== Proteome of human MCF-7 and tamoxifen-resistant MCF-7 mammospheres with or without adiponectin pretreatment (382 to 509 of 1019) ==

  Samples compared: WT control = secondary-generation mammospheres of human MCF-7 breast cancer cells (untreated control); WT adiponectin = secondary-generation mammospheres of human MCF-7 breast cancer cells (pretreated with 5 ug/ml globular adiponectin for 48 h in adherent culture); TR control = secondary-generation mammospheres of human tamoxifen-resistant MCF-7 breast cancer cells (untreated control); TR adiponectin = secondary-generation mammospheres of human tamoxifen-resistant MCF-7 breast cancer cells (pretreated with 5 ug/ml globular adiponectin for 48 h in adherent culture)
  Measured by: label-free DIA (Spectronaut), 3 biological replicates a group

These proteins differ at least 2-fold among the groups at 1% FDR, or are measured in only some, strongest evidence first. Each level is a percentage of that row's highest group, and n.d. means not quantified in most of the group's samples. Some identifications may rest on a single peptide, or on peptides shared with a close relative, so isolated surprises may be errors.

  SCCPDH, Saccharopine dehydrogenase-like oxidoreductase [Q8NBX0]  WT control = 39, WT adiponectin = 43, TR control = 100, TR adiponectin = 98
  PTGFRN, Prostaglandin F2 receptor negative regulator [Q9P2B2]  WT control = 41, WT adiponectin = 43, TR control = 97, TR adiponectin = 100
  PURB, Transcriptional regulator protein Pur-beta [Q96QR8]  WT control = 88, WT adiponectin = 100, TR control = 42, TR adiponectin = 39
  SCRN2, Secernin-2 [Q96FV2]  WT control = 100, WT adiponectin = 93, TR control = 39, TR adiponectin = 31
  TRUB2, Pseudouridylate synthase TRUB2, mitochondrial [O95900]  WT control = 12, WT adiponectin = 42, TR control = 99, TR adiponectin = 100
  PDF, Peptide deformylase, mitochondrial [Q9HBH1]  WT control = 40, WT adiponectin = 44, TR control = 99, TR adiponectin = 100
  SHMT1, Serine hydroxymethyltransferase, cytosolic [P34896]  WT control = 100, WT adiponectin = 96, TR control = 47, TR adiponectin = 46
  IGF1R, Insulin-like growth factor 1 receptor [P08069]  WT control = 100, WT adiponectin = 89, TR control = 40, TR adiponectin = 24
  EHHADH, Peroxisomal bifunctional enzyme [Q08426]  WT control = 96, WT adiponectin = 100, TR control = 38, TR adiponectin = 40
  ESYT2, Extended synaptotagmin-2 [H7BXI1]  WT control = 36, WT adiponectin = 25, TR control = 85, TR adiponectin = 100
  C11orf52, Uncharacterized protein C11orf52 [Q96A22]  WT control = 96, WT adiponectin = 100, TR control = 17, TR adiponectin = 11
  TNK1, Non-receptor tyrosine-protein kinase TNK1 [Q13470]  WT control = 100, WT adiponectin = 100, TR control = 26, TR adiponectin = 37
  PACS2, Phosphofurin acidic cluster sorting protein 2 [Q86VP3]  WT control = 100, WT adiponectin = 93, TR control = 43, TR adiponectin = 40
  PTPN13, Tyrosine-protein phosphatase non-receptor type 13 [Q12923]  WT control = 88, WT adiponectin = 100, TR control = 34, TR adiponectin = 31
  DTD2, D-aminoacyl-tRNA deacylase 2 [Q96FN9]  WT control = 18, WT adiponectin = 26, TR control = 75, TR adiponectin = 100
  TMEM102, Transmembrane protein 102 [Q8N9M5]  WT control = 87, WT adiponectin = 100, TR control = 20, TR adiponectin = 25
  RCL1, RNA 3'-terminal phosphate cyclase-like protein [Q9Y2P8]  WT control = 15, WT adiponectin = 18, TR control = 100, TR adiponectin = 90
  CYP4F22, Ultra-long-chain fatty acid omega-hydroxylase [Q6NT55]  WT control = 27, WT adiponectin = 28, TR control = 89, TR adiponectin = 100
  TFF3, Trefoil factor 3 [Q07654]  WT control = 42, WT adiponectin = 29, TR control = 100, TR adiponectin = 99
  DEPTOR, DEP domain-containing mTOR-interacting protein [Q8TB45]  WT control = 32, WT adiponectin = 33, TR control = 100, TR adiponectin = 94
  METTL21A, Protein N-lysine methyltransferase METTL21A [Q8WXB1]  WT control = 17, WT adiponectin = 23, TR control = 100, TR adiponectin = 82
  RBKS, Ribokinase [Q9H477]  WT control = 91, WT adiponectin = 100, TR control = 31, TR adiponectin = 30
  ACLY, ATP-citrate synthase [P53396]  WT control = 100, WT adiponectin = 94, TR control = 48, TR adiponectin = 48
  BCAP31, B-cell receptor-associated protein 31 [P51572]  WT control = 100, WT adiponectin = 72, TR control = 33, TR adiponectin = 30
  MINDY1, Ubiquitin carboxyl-terminal hydrolase MINDY-1 [Q8N5J2]  WT control = 95, WT adiponectin = 100, TR control = 40, TR adiponectin = 39
  SH3KBP1, SH3 domain-containing kinase-binding protein 1 [Q96B97]  WT control = 18, WT adiponectin = 20, TR control = 100, TR adiponectin = 66
  RPS6KA1, Ribosomal protein S6 kinase alpha-1 [Q15418]  WT control = 96, WT adiponectin = 100, TR control = 43, TR adiponectin = 49
  SHPK, Sedoheptulokinase [Q9UHJ6]  WT control = 100, WT adiponectin = 97, TR control = 50, TR adiponectin = 47
  TBC1D9, TBC1 domain family member 9 [Q6ZT07]  WT control = 79, WT adiponectin = 100, TR control = 37, TR adiponectin = 38
  HIP1, Huntingtin-interacting protein 1 [O00291]  WT control = 100, WT adiponectin = 98, TR control = 48, TR adiponectin = 45
  MYO5B, Unconventional myosin-Vb [Q9ULV0]  WT control = 89, WT adiponectin = 100, TR control = 26, TR adiponectin = 42
  FAR1, Fatty acyl-CoA reductase 1 [Q8WVX9]  WT control = 94, WT adiponectin = 100, TR control = 28, TR adiponectin = 24
  PDE6D, Retinal rod rhodopsin-sensitive cGMP 3',5'-cyclic phosphodiesterase subunit delta [O43924]  WT control = 100, WT adiponectin = 89, TR control = 48, TR adiponectin = 46
  TSC22D4, TSC22 domain family protein 4 [Q9Y3Q8]  WT control = 96, WT adiponectin = 100, TR control = 40, TR adiponectin = 38
  RENBP, N-acylglucosamine 2-epimerase [P51606]  WT control = 94, WT adiponectin = 100, TR control = 24, TR adiponectin = 28
  FHIP2A, FHF complex subunit HOOK interacting protein 2A [Q5W0V3]  WT control = 92, WT adiponectin = 100, TR control = 46, TR adiponectin = 40
  HNRNPH2, Heterogeneous nuclear ribonucleoprotein H2 [P55795]  WT control = 47, WT adiponectin = 46, TR control = 100, TR adiponectin = 99
  PTPN1, Tyrosine-protein phosphatase non-receptor type 1 [P18031]  WT control = 100, WT adiponectin = 92, TR control = 51, TR adiponectin = 47
  ALDH6A1, Methylmalonate-semialdehyde/malonate-semialdehyde dehydrogenase [acylating], mitochondrial [Q02252]  WT control = 93, WT adiponectin = 100, TR control = 49, TR adiponectin = 43
  ZBTB33, Transcriptional regulator Kaiso [Q86T24]  WT control = 26, WT adiponectin = 23, TR control = 92, TR adiponectin = 100
  ARHGEF16, Rho guanine nucleotide exchange factor 16 [Q5VV41]  WT control = 100, WT adiponectin = 97, TR control = 46, TR adiponectin = 46
  STAT2, Signal transducer and activator of transcription 2 [P52630]  WT control = 100, WT adiponectin = 94, TR control = 45, TR adiponectin = 43
  SSH3, Protein phosphatase Slingshot homolog 3 [Q8TE77]  WT control = 99, WT adiponectin = 100, TR control = 52, TR adiponectin = 49
  CCT4, T-complex protein 1 subunit delta [P50991]  WT control = 53, WT adiponectin = 49, TR control = 100, TR adiponectin = 97
  DEF6, Differentially expressed in FDCP 6 homolog [Q9H4E7]  WT control = 95, WT adiponectin = 100, TR control = 44, TR adiponectin = 33
  MAP1LC3B2/MAP1LC3B, Microtubule-associated protein 1 light chain 3 beta 2 [A6NCE7]  WT control = 17, WT adiponectin = 27, TR control = 98, TR adiponectin = 100
  STAT6, Signal transducer and activator of transcription 6 [P42226]  WT control = 100, WT adiponectin = 96, TR control = 30, TR adiponectin = 30
  EPB41L1, Band 4.1-like protein 1 [H7C2K6]  WT control = 100, WT adiponectin = 91, TR control = 44, TR adiponectin = 38
  ZCCHC3, Zinc finger CCHC domain-containing protein 3 [Q9NUD5]  WT control = 32, WT adiponectin = 40, TR control = 100, TR adiponectin = 91
  EPHB3, Ephrin type-B receptor 3 [P54753]  WT control = 44, WT adiponectin = 37, TR control = 100, TR adiponectin = 97
  SLC29A1, Equilibrative nucleoside transporter 1 [Q99808]  WT control = 49, WT adiponectin = 44, TR control = 92, TR adiponectin = 100
  PDE4D, 3',5'-cyclic-AMP phosphodiesterase 4D [Q08499]  WT control = 32, WT adiponectin = 49, TR control = 100, TR adiponectin = 72
  FCHSD1, F-BAR and double SH3 domains protein 1 [Q86WN1]  WT control = 96, WT adiponectin = 100, TR control = 24, TR adiponectin = 18
  WWC3, Protein WWC3 [Q9ULE0]  WT control = 100, WT adiponectin = 94, TR control = 36, TR adiponectin = 35
  H3C15, Histone H3.2 [Q71DI3]  WT control = 100, WT adiponectin = 95, TR control = 27, TR adiponectin = 18
  TMED8, Protein TMED8 [Q6PL24]  WT control = 94, WT adiponectin = 100, TR control = 41, TR adiponectin = 49
  URGCP, Up-regulator of cell proliferation [Q8TCY9]  WT control = 100, WT adiponectin = 85, TR control = 35, TR adiponectin = 40
  NUDT12, NAD-capped RNA hydrolase NUDT12 [Q9BQG2]  WT control = 96, WT adiponectin = 100, TR control = 45, TR adiponectin = 41
  PRSS23, Serine protease 23 [O95084]  WT control = 100, WT adiponectin = 76, TR control = 30, TR adiponectin = 28
  AGMAT, Guanidino acid hydrolase, mitochondrial [Q9BSE5]  WT control = 39, WT adiponectin = 37, TR control = 100, TR adiponectin = 96
  ANXA3, Annexin A3 [P12429]  WT control = 12, WT adiponectin = 17, TR control = 100, TR adiponectin = 74
  HLA-A, HLA class I histocompatibility antigen, A alpha chain [P04439]  WT control = 23, WT adiponectin = 25, TR control = 100, TR adiponectin = 84
  EEF1G, Elongation factor 1-gamma [P26641]  WT control = 51, WT adiponectin = 47, TR control = 100, TR adiponectin = 98
  ACKR3, Atypical chemokine receptor 3 [P25106]  WT control = 96, WT adiponectin = 100, TR control = 45, TR adiponectin = 41
  GCFC2, Intron Large complex component GCFC2 [P16383]  WT control = 41, WT adiponectin = 30, TR control = 100, TR adiponectin = 97
  PPP2R1B, Serine/threonine-protein phosphatase 2A 65 kDa regulatory subunit A beta isoform [P30154]  WT control = 100, WT adiponectin = 84, TR control = 36, TR adiponectin = 40
  TPMT, Thiopurine S-methyltransferase [P51580]  WT control = 100, WT adiponectin = 90, TR control = 47, TR adiponectin = 47
  GRAMD4, GRAM domain-containing protein 4 [Q6IC98]  WT control = 100, WT adiponectin = 99, TR control = 42, TR adiponectin = 46
  SUPT16H, FACT complex subunit SPT16 [Q9Y5B9]  WT control = 49, WT adiponectin = 52, TR control = 91, TR adiponectin = 100
  EEFSEC, Selenocysteine-specific elongation factor [P57772]  WT control = 100, WT adiponectin = 100, TR control = 45, TR adiponectin = 48
  YKT6, Synaptobrevin homolog YKT6 [O15498]  WT control = 100, WT adiponectin = 98, TR control = 42, TR adiponectin = 38
  TSC22D3, TSC22 domain family protein 3 [D6R8Z7]  WT control = 82, WT adiponectin = 100, TR control = 23, TR adiponectin = 35
  MZT2B, Mitotic-spindle organizing protein 2B [B8ZZ87]  WT control = 12, WT adiponectin = 72, TR control = 25, TR adiponectin = 100
  RWDD1, RWD domain-containing protein 1 [Q9H446]  WT control = 79, WT adiponectin = 100, TR control = 23, TR adiponectin = 19
  UGDH, UDP-glucose 6-dehydrogenase [O60701]  WT control = 100, WT adiponectin = 96, TR control = 52, TR adiponectin = 47
  HSD3B7, 3 beta-hydroxysteroid dehydrogenase type 7 [Q9H2F3]  WT control = 96, WT adiponectin = 100, TR control = 38, TR adiponectin = 43
  DZIP3, E3 ubiquitin-protein ligase DZIP3 [Q86Y13]  WT control = 100, WT adiponectin = 95, TR control = 41, TR adiponectin = 33
  MYORG, Myogenesis-regulating glycosidase [Q6NSJ0]  WT control = 52, WT adiponectin = 41, TR control = 100, TR adiponectin = 100
  VPS41, Vacuolar protein sorting-associated protein 41 homolog [P49754]  WT control = 88, WT adiponectin = 100, TR control = 41, TR adiponectin = 35
  TMED4, Transmembrane emp24 domain-containing protein 4 [Q7Z7H5]  WT control = 97, WT adiponectin = 100, TR control = 44, TR adiponectin = 44
  TOM1L2, TOM1-like protein 2 [Q6ZVM7]  WT control = 87, WT adiponectin = 100, TR control = 37, TR adiponectin = 48
  CHKB, Choline/ethanolamine kinase [Q9Y259]  WT control = 100, WT adiponectin = 98, TR control = 32, TR adiponectin = 39
  ATP9A, Probable phospholipid-transporting ATPase IIA [O75110]  WT control = 100, WT adiponectin = 93, TR control = 39, TR adiponectin = 43
  PGM1, Phosphoglucomutase-1 [P36871]  WT control = 29, WT adiponectin = 47, TR control = 81, TR adiponectin = 100
  DKK1, Dickkopf-related protein 1 [O94907]  WT control = 26, WT adiponectin = 27, TR control = 100, TR adiponectin = 66
  TFAP2C, Transcription factor AP-2 gamma [Q92754]  WT control = 95, WT adiponectin = 100, TR control = 46, TR adiponectin = 58
  RLIG1, RNA ligase 1 [Q8N999]  WT control = 34, WT adiponectin = 31, TR control = 94, TR adiponectin = 100
  IRF2BPL, Probable E3 ubiquitin-protein ligase IRF2BPL [Q9H1B7]  WT control = 95, WT adiponectin = 100, TR control = 47, TR adiponectin = 49
  GMIP, GEM-interacting protein [Q9P107]  WT control = 100, WT adiponectin = 95, TR control = 45, TR adiponectin = 50
  CAPN5, Calpain-5 [O15484]  WT control = 30, WT adiponectin = 36, TR control = 97, TR adiponectin = 100
  TMUB2, Transmembrane and ubiquitin-like domain-containing protein 2 [Q71RG4]  WT control = 100, WT adiponectin = 89, TR control = 37, TR adiponectin = 43
  FAM111B, Serine protease FAM111B [Q6SJ93]  WT control = 15, WT adiponectin = 19, TR control = 62, TR adiponectin = 100
  PNP, Purine nucleoside phosphorylase [P00491]  WT control = 52, WT adiponectin = 49, TR control = 100, TR adiponectin = 91
  LNX1, E3 ubiquitin-protein ligase LNX [Q8TBB1]  WT control = 14, WT adiponectin = 16, TR control = 100, TR adiponectin = 99
  SLC7A1, High affinity cationic amino acid transporter 1 [P30825]  WT control = 50, WT adiponectin = 44, TR control = 100, TR adiponectin = 97
  FBXO44, F-box only protein 44 [Q9H4M3]  WT control = 100, WT adiponectin = 88, TR control = 22, TR adiponectin = 22
  FRG1, Protein FRG1 [Q14331]  WT control = 54, WT adiponectin = 20, TR control = 100, TR adiponectin = 85
  ESRP2, Epithelial splicing regulatory protein 2 [Q9H6T0]  WT control = 47, WT adiponectin = 44, TR control = 100, TR adiponectin = 94
  CGREF1, Cell growth regulator with EF hand domain protein 1 [Q99674]  WT control = 96, WT adiponectin = 100, TR control = 48, TR adiponectin = 47
  ATP2B4, Plasma membrane calcium-transporting ATPase 4 [P23634]  WT control = 96, WT adiponectin = 100, TR control = 49, TR adiponectin = 49
  COASY, Bifunctional coenzyme A synthase [Q13057]  WT control = 100, WT adiponectin = 100, TR control = 49, TR adiponectin = 49
  XPR1, Solute carrier family 53 member 1 [Q9UBH6]  WT control = 33, WT adiponectin = 29, TR control = 90, TR adiponectin = 100
  KBTBD2, Kelch repeat and BTB domain-containing protein 2 [Q8IY47]  WT control = 100, WT adiponectin = 89, TR control = 32, TR adiponectin = 27
  NUTF2, Nuclear transport factor 2 [P61970]  WT control = 45, WT adiponectin = 45, TR control = 95, TR adiponectin = 100
  MYL6B, Myosin light chain 6B [P14649]  WT control = 100, WT adiponectin = 92, TR control = 37, TR adiponectin = 21
  EVPL, Envoplakin [Q92817]  WT control = 98, WT adiponectin = 100, TR control = 52, TR adiponectin = 43
  SLC19A2, Thiamine transporter 1 [O60779]  WT control = 100, WT adiponectin = 81, TR control = 24, TR adiponectin = 47
  TAP1, Antigen peptide transporter 1 [Q03518]  WT control = 97, WT adiponectin = 100, TR control = 48, TR adiponectin = 46
  LAMC1, Laminin subunit gamma-1 [P11047]  WT control = 43, WT adiponectin = 38, TR control = 100, TR adiponectin = 93
  NUCB1, Nucleobindin-1 [Q02818]  WT control = 35, WT adiponectin = 40, TR control = 100, TR adiponectin = 94
  WDR7, WD repeat-containing protein 7 [Q9Y4E6]  WT control = 100, WT adiponectin = 97, TR control = 40, TR adiponectin = 44
  PKN1, Serine/threonine-protein kinase N1 [Q16512]  WT control = 100, WT adiponectin = 95, TR control = 49, TR adiponectin = 44
  FBXL6, F-box/LRR-repeat protein 6 [Q8N531]  WT control = 51, WT adiponectin = 38, TR control = 97, TR adiponectin = 100
  PLPP6, Polyisoprenoid diphosphate/phosphate phosphohydrolase PLPP6 [Q8IY26]  WT control = 87, WT adiponectin = 100, TR control = 38, TR adiponectin = 41
  TES, Testin [Q9UGI8]  WT control = 95, WT adiponectin = 100, TR control = 52, TR adiponectin = 47
  TECPR2, Tectonin beta-propeller repeat-containing protein 2 [O15040]  WT control = 91, WT adiponectin = 100, TR control = 35, TR adiponectin = 37
  TRAFD1, TRAF-type zinc finger domain-containing protein 1 [O14545]  WT control = 94, WT adiponectin = 100, TR control = 41, TR adiponectin = 39
  DNAJA3, DnaJ homolog subfamily A member 3, mitochondrial [Q96EY1]  WT control = 52, WT adiponectin = 49, TR control = 95, TR adiponectin = 100
  COX7A2, Cytochrome c oxidase subunit 7A2, mitochondrial [P14406]  WT control = 55, WT adiponectin = 45, TR control = 100, TR adiponectin = 82
  SYT7, Synaptotagmin-7 [O43581]  WT control = 40, WT adiponectin = 40, TR control = 100, TR adiponectin = 94
  MAST4, Microtubule-associated serine/threonine-protein kinase 4 [O15021]  WT control = 100, WT adiponectin = 91, TR control = 14, TR adiponectin = 29
  CSTF2T, Cleavage stimulation factor subunit 2 tau variant [Q9H0L4]  WT control = 99, WT adiponectin = 100, TR control = 37, TR adiponectin = 43
  JMJD7, Bifunctional peptidase and (3S)-lysyl hydroxylase JMJD7 [P0C870]  WT control = 25, WT adiponectin = 26, TR control = 66, TR adiponectin = 100
  HEXD, Hexosaminidase D [Q8WVB3]  WT control = 100, WT adiponectin = 83, TR control = 30, TR adiponectin = 18
  DDX21, Nucleolar RNA helicase 2 [Q9NR30]  WT control = 40, WT adiponectin = 52, TR control = 84, TR adiponectin = 100
  STK35, Serine/threonine-protein kinase 35 [Q8TDR2]  WT control = 24, WT adiponectin = 15, TR control = 53, TR adiponectin = 100
  REEP1, Receptor expression-enhancing protein [A0A8I5KTX0]  WT control = 17, WT adiponectin = 100, TR control = 25, TR adiponectin = 27
  STC2, Stanniocalcin-2 [O76061]  WT control = 100, WT adiponectin = 80, TR control = 54, TR adiponectin = 28